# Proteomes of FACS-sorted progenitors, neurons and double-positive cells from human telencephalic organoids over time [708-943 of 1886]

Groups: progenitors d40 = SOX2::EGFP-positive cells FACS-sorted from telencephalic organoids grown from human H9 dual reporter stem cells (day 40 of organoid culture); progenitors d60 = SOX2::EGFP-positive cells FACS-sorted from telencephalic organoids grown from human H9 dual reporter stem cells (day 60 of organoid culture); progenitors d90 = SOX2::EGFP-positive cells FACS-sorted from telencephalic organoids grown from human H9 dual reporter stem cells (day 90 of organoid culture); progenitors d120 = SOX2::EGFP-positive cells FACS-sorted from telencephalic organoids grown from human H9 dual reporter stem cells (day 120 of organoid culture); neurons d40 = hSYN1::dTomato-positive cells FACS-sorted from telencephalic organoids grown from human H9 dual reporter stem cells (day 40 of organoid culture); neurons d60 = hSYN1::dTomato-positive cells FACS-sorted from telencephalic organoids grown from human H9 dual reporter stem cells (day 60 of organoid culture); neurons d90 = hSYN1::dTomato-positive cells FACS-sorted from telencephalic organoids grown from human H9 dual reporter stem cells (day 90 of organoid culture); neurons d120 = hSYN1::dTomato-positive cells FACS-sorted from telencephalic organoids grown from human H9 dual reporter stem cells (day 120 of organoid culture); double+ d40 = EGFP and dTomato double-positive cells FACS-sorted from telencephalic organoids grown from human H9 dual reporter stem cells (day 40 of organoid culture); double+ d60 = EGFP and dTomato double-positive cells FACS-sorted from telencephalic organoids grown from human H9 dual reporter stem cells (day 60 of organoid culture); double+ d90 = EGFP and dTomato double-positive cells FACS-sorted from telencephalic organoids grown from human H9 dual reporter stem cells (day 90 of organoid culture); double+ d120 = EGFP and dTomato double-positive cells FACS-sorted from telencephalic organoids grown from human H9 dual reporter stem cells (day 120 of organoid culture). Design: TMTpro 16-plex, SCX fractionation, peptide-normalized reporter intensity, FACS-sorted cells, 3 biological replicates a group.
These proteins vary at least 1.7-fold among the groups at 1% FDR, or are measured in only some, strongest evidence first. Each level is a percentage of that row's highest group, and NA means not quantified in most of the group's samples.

gene,name,progenitors d40,progenitors d60,progenitors d90,progenitors d120,neurons d40,neurons d60,neurons d90,neurons d120,double+ d40,double+ d60,double+ d90,double+ d120
PRKCB,Protein kinase C beta type,100,79,41,29,53,46,38,30,58,52,39,28
GSTM1,Glutathione S-transferase Mu 1,100,100,89,72,40,47,46,49,68,70,69,68
ARHGAP17,Rho GTPase-activating protein 17,96,82,82,100,51,46,54,57,64,66,81,87
PAK5,Serine/threonine-protein kinase PAK 5,37,38,43,56,88,86,100,90,68,64,59,72
DGKE,Diacylglycerol kinase epsilon,40,62,57,57,100,94,85,83,86,75,57,62
TNC,Tenascin,43,42,57,59,34,41,41,49,33,41,81,100
SCD5,Stearoyl-CoA desaturase 5,47,38,65,81,91,95,100,63,100,62,64,85
MAT2B,Methionine adenosyltransferase 2 subunit beta,94,100,90,85,53,46,50,53,65,71,80,78
TRIM9,E3 ubiquitin-protein ligase TRIM9,37,54,79,88,47,48,47,69,43,45,80,100
ELP4,Elongator complex protein 4,88,91,95,100,55,61,49,52,73,76,82,89
SH3RF1,E3 ubiquitin-protein ligase SH3RF1,81,100,60,62,64,52,47,39,75,82,67,67
FAM120C,Constitutive coactivator of PPAR-gamma-like protein 2,52,58,73,88,51,55,72,82,49,60,86,100
ALDH9A1,4-trimethylaminobutyraldehyde dehydrogenase,65,75,86,98,49,61,67,80,58,74,88,100
LYPLA2,Acyl-protein thioesterase 2,63,67,56,51,100,95,78,59,99,73,61,56
RNF13,E3 ubiquitin-protein ligase RNF13,48,33,46,48,33,39,48,46,32,38,67,100
COA4,"Cytochrome c oxidase assembly factor 4 homolog, mitochondrial",100,84,77,65,43,47,45,51,59,65,61,62
PON2,Serum paraoxonase/arylesterase 2,55,85,89,83,42,43,37,43,60,68,86,100
DYNC1LI2,Cytoplasmic dynein 1 light intermediate chain 2,46,68,67,70,100,73,70,87,79,76,77,80
PMF1,Polyamine-modulated factor 1,100,92,96,100,51,49,56,53,56,66,82,80
CRIP2,Cysteine-rich protein 2,49,51,59,69,100,94,85,96,86,67,65,81
SMIM13,Small integral membrane protein 13,40,69,61,54,100,96,88,80,78,75,68,69
CHCHD6,MICOS complex subunit MIC25,45,60,54,53,88,100,89,76,72,71,61,56
RAB12,Ras-related protein Rab-12,55,58,61,61,65,81,100,88,60,90,76,69
TXNDC12,Thioredoxin domain-containing protein 12,100,97,94,86,60,57,53,56,72,74,80,81
SSBP3,Single-stranded DNA-binding protein 3,65,75,52,48,100,87,61,49,74,48,40,35
CCDC88A,Girdin,41,46,60,74,63,53,47,51,61,49,78,100
HEBP1,Heme-binding protein 1,83,100,74,46,36,42,36,48,55,54,52,47
MLLT3,Protein AF-9,42,46,68,80,51,71,89,100,46,59,67,64
AGK,"Acylglycerol kinase, mitochondrial",65,66,53,50,86,100,83,78,76,79,59,54
ATAT1,Alpha-tubulin N-acetyltransferase 1,50,46,48,54,95,80,87,100,81,73,74,75
BDH2,Dehydrogenase/reductase SDR family member 6,100,87,87,82,65,44,44,55,78,71,74,89
NOTCH1,Neurogenic locus notch homolog protein 1,84,93,100,97,41,40,44,48,52,65,92,88
DIMT1,Dimethyladenosine transferase,98,100,87,88,51,60,63,63,54,67,67,76
CXADR,Coxsackievirus and adenovirus receptor,60,48,44,41,100,67,78,91,71,61,53,55
PRC1,Protein regulator of cytokinesis 1,100,64,80,83,29,34,55,30,42,53,78,61
HAUS5,HAUS augmin-like complex subunit 5,90,89,100,99,49,44,49,55,70,77,83,87
REM2,GTP-binding protein REM 2,43,43,44,42,100,81,75,66,99,67,53,45
VCL,Vinculin,79,100,82,67,54,50,56,69,63,78,82,67
LIMD1,LIM domain-containing protein 1,60,95,90,100,45,47,43,51,55,67,72,78
MIEN1,Migration and invasion enhancer 1,54,61,70,72,77,100,98,88,78,83,81,80
MYO9B,Unconventional myosin-IXb,89,90,90,100,47,46,46,49,60,76,75,81
GBE1,"1,4-alpha-glucan-branching enzyme",54,57,88,100,63,45,43,63,64,56,69,87
NDUFB6,NADH dehydrogenase [ubiquinone] 1 beta subcomplex subunit 6,57,63,54,48,67,100,77,60,60,68,59,55
SEZ6L2,Seizure 6-like protein 2,39,24,30,27,71,64,100,57,58,53,53,46
PREX1,"Phosphatidylinositol 3,4,5-trisphosphate-dependent Rac exchanger 1 protein",52,66,86,66,46,100,77,66,50,96,95,73
UBE2S,Ubiquitin-conjugating enzyme E2 S,78,74,89,100,41,42,49,46,58,59,75,73
MN1,Transcriptional activator MN1,27,48,44,43,47,68,75,100,38,73,45,38
CDCA5,Sororin,77,100,86,83,36,35,30,32,43,52,54,63
NEDD4L,E3 ubiquitin-protein ligase NEDD4-like,44,82,82,76,66,60,73,100,64,80,90,82
SYT1,Synaptotagmin-1,42,39,45,39,71,100,64,63,77,92,51,53
YBX3,Y-box-binding protein 3,95,85,100,90,52,47,54,65,61,56,85,81
ASAH1,Acid ceramidase,50,51,54,61,77,76,89,100,60,58,76,90
NDUFAF4,NADH dehydrogenase [ubiquinone] 1 alpha subcomplex assembly factor 4,60,52,57,47,73,87,100,94,61,68,64,52
UTRN,Utrophin,100,62,57,54,34,39,37,42,41,49,61,70
THNSL1,Threonine synthase-like 1,51,54,49,52,66,100,91,67,61,66,56,54
RPA2,Replication protein A 32 kDa subunit,100,69,78,68,42,47,55,46,53,56,70,64
PDXP,Chronophin,45,40,45,48,58,62,100,76,50,51,62,58
RHBDD2,Rhomboid domain-containing protein 2,100,66,56,45,91,92,97,60,83,73,66,49
CAMK2G,Calcium/calmodulin-dependent protein kinase type II subunit gamma,52,55,54,52,71,89,86,100,63,67,64,65
PYGL,"Glycogen phosphorylase, liver form",48,47,100,80,37,36,34,42,44,45,77,87
NIPSNAP1,Protein NipSnap homolog 1,56,60,52,52,85,100,83,79,75,77,58,54
STAG2,Cohesin subunit SA-2,93,100,95,97,53,63,55,59,64,74,78,83
MVK,Mevalonate kinase,93,94,72,57,95,100,76,51,96,93,75,58
ACTN1,Alpha-actinin-1,97,86,92,91,54,47,50,59,70,68,89,100
PNPLA8,Calcium-independent phospholipase A2-gamma,56,55,59,60,81,100,96,83,69,73,75,75
ACAT1,"Acetyl-CoA acetyltransferase, mitochondrial",47,60,55,54,64,100,87,87,57,74,65,63
TIPRL,TIP41-like protein,50,60,59,58,77,96,100,90,63,70,67,65
SFXN5,Sideroflexin-5,60,100,76,80,45,57,48,48,55,85,82,89
MACROD2,ADP-ribose glycohydrolase MACROD2,80,53,48,35,97,100,88,57,73,52,47,37
POU3F3,"POU domain, class 3, transcription factor 3",43,68,76,81,33,39,91,100,36,52,86,76
INPP5F,Phosphatidylinositide phosphatase SAC2,50,54,61,66,93,89,84,100,80,81,79,74
CAMSAP2,Calmodulin-regulated spectrin-associated protein 2,50,54,51,54,100,92,75,72,78,67,61,63
RNASEH2A,Ribonuclease H2 subunit A,90,85,83,100,37,46,48,50,47,63,66,68
CEP192,Centrosomal protein of 192 kDa,95,85,82,100,51,47,44,58,64,65,72,78
DYNC1LI1,Cytoplasmic dynein 1 light intermediate chain 1,55,59,62,64,100,93,83,83,88,74,70,73
GRAMD1B,Protein Aster-B,32,57,69,82,56,63,69,100,48,62,71,67
NNT,"NAD(P) transhydrogenase, mitochondrial",55,57,58,55,72,100,90,76,61,69,64,60
KIAA0930,Uncharacterized protein KIAA0930,47,59,51,52,96,100,90,88,91,79,61,61
GLIPR2,Golgi-associated plant pathogenesis-related protein 1,52,59,69,100,32,34,32,72,36,57,62,86
HAGH,"Hydroxyacylglutathione hydrolase, mitochondrial",41,63,66,71,100,96,87,97,84,77,71,80
AFG2B,ATPase family gene 2 protein homolog B,100,94,90,89,55,62,59,51,74,85,86,89
HMGN5,High mobility group nucleosome-binding domain-containing protein 5,99,100,85,56,42,44,59,57,53,66,72,53
DIRAS1,GTP-binding protein Di-Ras1,46,46,54,60,73,89,100,91,73,76,70,68
CIAO2A,Cytosolic iron-sulfur assembly component 2A,100,70,69,64,49,49,46,43,65,64,68,61
PRKRA,Interferon-inducible double-stranded RNA-dependent protein kinase activator A,51,61,71,72,97,71,84,100,70,72,72,77
GABBR1,Gamma-aminobutyric acid type B receptor subunit 1,39,41,56,50,100,95,89,85,95,81,70,62
ZNF618,Zinc finger protein 618,93,77,68,68,100,60,59,53,94,68,67,61
CAST,Calpastatin,100,76,98,82,48,42,46,75,62,53,85,98
STAT5B,Signal transducer and activator of transcription 5B,100,58,65,66,43,34,33,44,50,48,55,58
GSTO1,Glutathione S-transferase omega-1,76,87,95,100,46,60,73,95,51,76,85,98
EPN2,Epsin-2,51,48,61,71,52,54,54,65,54,55,72,100
CNPY4,Protein canopy homolog 4,100,53,63,54,39,40,48,48,51,49,63,59
PTPRZ1,Receptor-type tyrosine-protein phosphatase zeta,71,57,65,73,45,45,56,48,51,58,91,100
SELENBP1,Methanethiol oxidase,82,82,89,91,56,44,59,78,61,77,100,100
VPS37B,Vacuolar protein sorting-associated protein 37B,58,67,83,94,48,66,82,79,61,63,94,100
MACROH2A2,Core histone macro-H2A.2,61,55,52,49,100,71,57,50,67,62,48,49
CUL4A,Cullin-4A,100,93,89,81,51,52,56,61,63,69,76,74
GNAI1,Guanine nucleotide-binding protein G(i) subunit alpha-1,45,43,54,42,76,80,94,100,56,67,59,55
NDUFA8,NADH dehydrogenase [ubiquinone] 1 alpha subcomplex subunit 8,56,68,49,48,75,100,76,57,65,77,52,49
RELCH,RAB11-binding protein RELCH,52,48,59,63,93,100,88,86,83,71,70,75
DMXL2,DmX-like protein 2,51,53,60,60,100,97,80,86,85,74,71,69
VPS26B,Vacuolar protein sorting-associated protein 26B,48,49,58,58,81,87,100,84,67,68,72,81
SPTBN2,"Spectrin beta chain, non-erythrocytic 2",59,59,59,57,100,77,71,62,94,68,58,59
CAMKK2,Calcium/calmodulin-dependent protein kinase kinase 2,51,55,61,62,89,97,100,97,82,75,73,71
BNIP3,BCL2/adenovirus E1B 19 kDa protein-interacting protein 3,100,23,54,32,27,18,53,37,32,23,54,39
PLBD2,Putative phospholipase B-like 2,56,51,60,55,87,100,96,94,79,74,76,72
RBBP7,Histone-binding protein RBBP7,100,97,89,100,55,53,54,60,60,70,72,73
PREP,Prolyl endopeptidase,58,41,52,52,100,80,76,83,76,58,58,60
G3BP2,Ras GTPase-activating protein-binding protein 2,55,50,53,49,100,80,85,74,73,62,55,51
INPPL1,"Phosphatidylinositol 3,4,5-trisphosphate 5-phosphatase 2",99,84,92,100,50,52,54,56,74,82,92,97
DNAJC7,DnaJ homolog subfamily C member 7,100,79,82,88,64,57,58,56,76,68,73,75
HMGN4,High mobility group nucleosome-binding domain-containing protein 4,24,73,68,65,77,88,75,100,66,73,51,67
RTN4,Reticulon-4,54,57,62,58,100,98,99,89,83,81,82,79
FGF13,Fibroblast growth factor 13,52,35,45,41,100,52,59,63,79,50,49,45
TACC2,Transforming acidic coiled-coil-containing protein 2,50,47,58,56,100,88,79,94,96,82,72,68
CAD,Multifunctional protein CAD,100,94,83,81,60,59,54,59,74,76,73,73
DNMT3A,DNA (cytosine-5)-methyltransferase 3A,100,69,59,53,83,52,44,43,82,60,66,51
NRP2,Neuropilin-2,35,49,46,37,100,41,47,42,64,44,51,48
RAB2A,Ras-related protein Rab-2A,52,55,55,55,96,100,84,79,84,75,69,72
FARP1,"FERM, ARHGEF and pleckstrin domain-containing protein 1",79,65,74,88,71,48,54,68,63,57,81,100
FAAH,Fatty-acid amide hydrolase 1,56,46,56,44,74,89,100,83,60,63,62,50
MAT2A,S-adenosylmethionine synthase isoform type-2,74,100,88,93,56,53,47,51,64,78,70,77
WIPF3,WAS/WASL-interacting protein family member 3,28,75,78,73,35,73,96,100,28,82,92,61
NDUFB9,NADH dehydrogenase [ubiquinone] 1 beta subcomplex subunit 9,44,64,48,51,67,100,64,57,61,72,53,54
PLEC,Plectin,70,55,70,80,51,45,47,66,56,54,82,100
RAB29,Ras-related protein Rab-7L1,69,91,81,76,39,54,73,78,45,76,100,86
RTN3,Reticulon-3,48,49,49,52,85,96,100,90,66,73,69,66
EPB41,Protein 4.1,100,70,68,58,84,44,41,44,76,49,47,51
SIRT2,NAD-dependent protein deacetylase sirtuin-2,45,53,61,71,97,91,85,91,80,70,75,100
WEE1,Wee1-like protein kinase,72,100,83,97,40,43,38,45,57,58,67,87
NDUFC2,NADH dehydrogenase [ubiquinone] 1 subunit C2,46,67,46,51,75,100,69,59,70,75,51,50
NDUFAF2,NADH dehydrogenase [ubiquinone] 1 alpha subcomplex assembly factor 2,62,73,53,49,63,100,85,64,57,73,55,48
ALDH2,"Aldehyde dehydrogenase, mitochondrial",64,62,54,50,74,98,100,84,77,93,68,60
LMBRD2,G-protein coupled receptor-associated protein LMBRD2,45,57,61,68,100,95,79,67,86,69,62,76
FLNB,Filamin-B,100,78,76,61,50,51,51,51,73,73,72,55
AFG2A,ATPase family gene 2 protein homolog A,100,72,70,73,41,47,43,47,57,63,76,68
NUP210,Nuclear pore membrane glycoprotein 210,100,82,70,60,65,60,49,47,58,69,62,56
FLOT1,Flotillin-1,64,67,75,78,52,58,65,100,61,75,86,96
PRUNE1,Exopolyphosphatase PRUNE1,50,48,52,57,94,84,86,100,85,66,60,71
NUB1,NEDD8 ultimate buster 1,100,75,77,71,53,42,46,51,61,56,67,66
C1QBP,"Complement component 1 Q subcomponent-binding protein, mitochondrial",63,62,48,49,87,100,91,80,65,91,56,54
MAGT1,Dolichyl-diphosphooligosaccharide--protein glycosyltransferase subunit MAGT1,100,100,96,86,49,49,59,58,60,78,100,91
ATP6V1B2,"V-type proton ATPase subunit B, brain isoform",51,61,59,60,92,100,83,78,78,80,72,70
LAMP1,Lysosome-associated membrane glycoprotein 1,55,51,57,68,52,59,63,68,57,67,86,100
PM20D2,Xaa-Arg dipeptidase,100,74,71,74,43,42,38,46,49,52,72,68
PLEKHA5,Pleckstrin homology domain-containing family A member 5,100,54,48,42,39,35,32,40,61,49,48,43
SPDL1,Protein Spindly,100,89,86,85,52,48,50,51,62,70,78,66
PIP4P2,"Type 2 phosphatidylinositol 4,5-bisphosphate 4-phosphatase",40,56,55,57,100,84,75,71,69,63,64,70
RPA3,Replication protein A 14 kDa subunit,100,80,78,75,48,53,58,53,59,66,69,68
DCTPP1,dCTP pyrophosphatase 1,100,58,55,55,40,54,54,43,46,53,55,49
CHD1L,Chromodomain-helicase-DNA-binding protein 1-like,90,100,87,90,61,53,48,52,75,83,70,72
TCF20,Transcription factor 20,58,53,55,58,86,100,92,82,70,73,62,61
IDH3B,"Isocitrate dehydrogenase [NAD] subunit beta, mitochondrial",56,61,58,63,81,100,92,93,68,73,70,70
PRPH,Peripherin,26,26,35,38,100,47,56,48,78,53,57,53
TTC39C,Tetratricopeptide repeat protein 39C,100,66,48,45,48,44,42,39,63,58,54,52
DIP2B,Disco-interacting protein 2 homolog B,54,55,68,80,71,56,58,58,66,59,77,100
SMS,Spermine synthase,44,51,51,70,61,63,61,100,53,47,52,64
CROCC,Rootletin,100,71,63,60,54,46,46,57,61,56,57,59
MTM1,Myotubularin,99,100,85,75,56,51,49,52,62,77,87,80
RAB2B,Ras-related protein Rab-2B,50,67,65,71,90,89,91,100,85,82,78,91
RHOC,Rho-related GTP-binding protein RhoC,31,72,89,100,37,33,40,65,45,61,68,93
CBX5,Chromobox protein homolog 5,100,89,73,65,93,70,64,57,79,70,63,58
ADK,Adenosine kinase,69,89,92,100,59,58,60,69,63,69,92,96
CHD1,Chromodomain-helicase-DNA-binding protein 1,100,86,81,74,64,59,59,53,75,69,65,61
UBE2T,Ubiquitin-conjugating enzyme E2 T,80,73,100,86,43,44,43,48,51,53,73,59
PRDX5,"Peroxiredoxin-5, mitochondrial",54,61,60,58,82,89,94,100,71,73,70,69
SCP2,Sterol carrier protein 2,74,81,81,94,54,58,63,58,63,76,91,100
ADD2,Beta-adducin,50,56,61,57,100,84,81,86,88,70,60,67
ZNF853,Zinc finger protein 853,44,58,72,73,69,67,75,100,51,63,72,80
GSK3A,Glycogen synthase kinase-3 alpha,56,48,58,59,74,83,89,100,75,65,72,76
SCRIB,Protein scribble homolog,100,80,82,75,52,44,49,55,62,59,71,78
ERAP1,Endoplasmic reticulum aminopeptidase 1,98,100,92,87,61,49,50,57,73,78,90,92
PURB,Transcriptional regulator protein Pur-beta,48,56,59,68,59,52,61,100,54,54,60,75
NAXD,ATP-dependent (S)-NAD(P)H-hydrate dehydratase,46,62,68,75,93,86,90,100,75,75,72,88
CBX8,Chromobox protein homolog 8,48,63,61,57,76,88,93,100,62,71,62,65
ARHGEF1,Rho guanine nucleotide exchange factor 1,73,81,91,100,57,57,55,61,70,71,81,91
STRBP,Spermatid perinuclear RNA-binding protein,67,59,59,54,99,87,100,88,84,69,59,57
PSME1,Proteasome activator complex subunit 1,74,97,93,100,59,59,54,76,66,77,78,88
TEX2,Testis-expressed protein 2,50,53,59,57,64,93,87,100,59,72,68,64
RPA1,Replication protein A 70 kDa DNA-binding subunit,90,100,96,96,52,53,53,60,62,69,74,75
MFGE8,Lactadherin,61,59,69,72,52,43,44,52,56,65,100,82
HTRA1,Serine protease HTRA1,49,41,53,73,39,44,45,56,43,47,66,100
AACS,Acetoacetyl-CoA synthetase,100,87,78,66,60,59,55,52,80,86,71,59
CHD3,Chromodomain-helicase-DNA-binding protein 3,56,63,64,62,73,100,98,95,67,79,61,59
RCC2,Protein RCC2,83,88,93,100,65,53,59,74,70,71,70,79
CEP131,Centrosomal protein of 131 kDa,100,80,77,75,63,49,47,55,67,69,66,68
DOCK11,Dedicator of cytokinesis protein 11,70,94,73,100,73,57,49,60,72,77,81,100
NIPSNAP3A,Protein NipSnap homolog 3A,51,63,59,56,63,96,100,96,60,78,75,71
BAZ2A,Bromodomain adjacent to zinc finger domain protein 2A,100,70,64,54,67,56,56,45,69,68,60,49
SLC25A14,Brain mitochondrial carrier protein 1,46,48,46,53,100,85,81,73,82,62,52,52
CHEK2,Serine/threonine-protein kinase Chk2,93,100,88,88,63,60,52,54,68,71,74,70
NOL4,Nucleolar protein 4,41,46,61,58,100,86,87,75,73,72,61,60
NLN,"Neurolysin, mitochondrial",75,56,57,55,100,73,96,99,96,70,69,65
EPHA3,Ephrin type-A receptor 3,64,47,59,47,46,39,84,100,54,46,62,46
CD81,CD81 antigen,87,84,77,88,46,47,52,67,45,59,79,100
COX17,Cytochrome c oxidase copper chaperone,35,57,43,50,100,81,57,55,77,69,44,44
BCAP29,B-cell receptor-associated protein 29,84,84,78,77,51,100,86,62,59,82,88,86
CUX1,Homeobox protein cut-like 1,100,97,96,96,69,56,70,74,79,78,82,81
SHOC2,Leucine-rich repeat protein SHOC-2,58,51,52,50,59,80,100,80,56,57,55,51
SETD7,Histone-lysine N-methyltransferase SETD7,44,60,63,75,49,72,67,100,47,81,63,61
PALLD,Palladin,88,99,90,95,55,49,49,60,64,75,85,100
PTN,Pleiotrophin,52,79,91,75,39,43,44,47,43,65,100,81
ALDH1A1,Aldehyde dehydrogenase 1A1,50,23,28,28,33,27,35,100,26,26,25,24
TRIM2,Tripartite motif-containing protein 2,50,57,60,69,84,71,82,100,66,58,65,74
ABHD10,"Palmitoyl-protein thioesterase ABHD10, mitochondrial",58,59,53,50,81,97,100,72,68,71,64,60
NUDT3,Diphosphoinositol polyphosphate phosphohydrolase 1,51,52,63,60,89,91,100,94,78,70,74,75
MICAL3,[F-actin]-monooxygenase MICAL3,53,51,57,58,68,66,83,100,64,59,66,67
TMEM121B,Transmembrane protein 121B,47,42,51,53,100,76,95,67,91,72,66,59
RTCA,RNA 3'-terminal phosphate cyclase,54,55,60,60,100,90,89,89,80,71,69,71
SPIRE1,Protein spire homolog 1,48,55,65,59,46,66,100,80,49,82,91,69
NADK2,"NAD kinase 2, mitochondrial",55,68,78,87,63,72,84,97,61,76,83,100
KIF3A,Kinesin-like protein KIF3A,59,53,57,58,84,100,76,65,79,69,69,70
ECI2,Enoyl-CoA delta isomerase 2,74,87,85,86,48,61,61,64,64,77,95,100
ECI1,"Enoyl-CoA delta isomerase 1, mitochondrial",81,100,91,92,53,59,59,68,62,85,82,87
NHSL1,NHS-like protein 1,41,36,50,58,41,47,78,100,50,61,50,56
RFTN2,Raftlin-2,50,46,57,89,23,19,25,29,27,31,63,100
ATCAY,Caytaxin,48,51,58,64,86,84,100,99,92,87,78,89
NOVA2,RNA-binding protein Nova-2,59,53,54,56,100,87,91,81,82,67,62,60
CTNNB1,Catenin beta-1,100,80,79,77,59,53,56,64,67,65,77,82
TOPBP1,DNA topoisomerase 2-binding protein 1,85,76,82,100,47,46,53,52,54,55,66,69
NCS1,Neuronal calcium sensor 1,57,43,53,54,71,75,100,94,66,66,72,67
DDAH1,"N(G),N(G)-dimethylarginine dimethylaminohydrolase 1",52,89,89,86,54,46,57,71,49,66,99,100
AIFM1,"Apoptosis-inducing factor 1, mitochondrial",59,64,52,52,74,100,79,66,68,76,58,55
SYNJ1,Synaptojanin-1,53,59,60,61,100,91,94,85,78,72,79,75
DOCK1,Dedicator of cytokinesis protein 1,93,95,95,100,58,57,50,56,82,82,90,94
CTNNA2,Catenin alpha-2,52,37,47,44,100,89,77,72,92,61,68,78
CCDC92,Coiled-coil domain-containing protein 92,63,44,50,52,92,100,86,76,77,71,65,61
EPHX1,Epoxide hydrolase 1,64,49,67,78,52,57,66,98,49,61,92,100
GPX7,Glutathione peroxidase 7,100,69,75,56,42,41,38,42,59,57,58,46
FMNL2,Formin-like protein 2,54,52,51,57,74,74,74,100,71,65,60,66
CSRP2,Cysteine and glycine-rich protein 2,38,35,55,44,54,64,61,100,45,52,48,41
FABP5,Fatty acid-binding protein 5,36,66,84,100,45,55,63,77,38,69,84,94
UBR7,Putative E3 ubiquitin-protein ligase UBR7,76,75,86,100,43,55,55,52,53,61,72,71
TSEN2,tRNA-splicing endonuclease subunit Sen2,100,46,37,33,31,30,46,29,30,32,46,32
BBX,HMG box transcription factor BBX,86,100,94,92,48,51,49,57,52,62,72,71
CHTF18,Chromosome transmission fidelity protein 18 homolog,100,76,60,67,38,44,43,36,52,54,58,55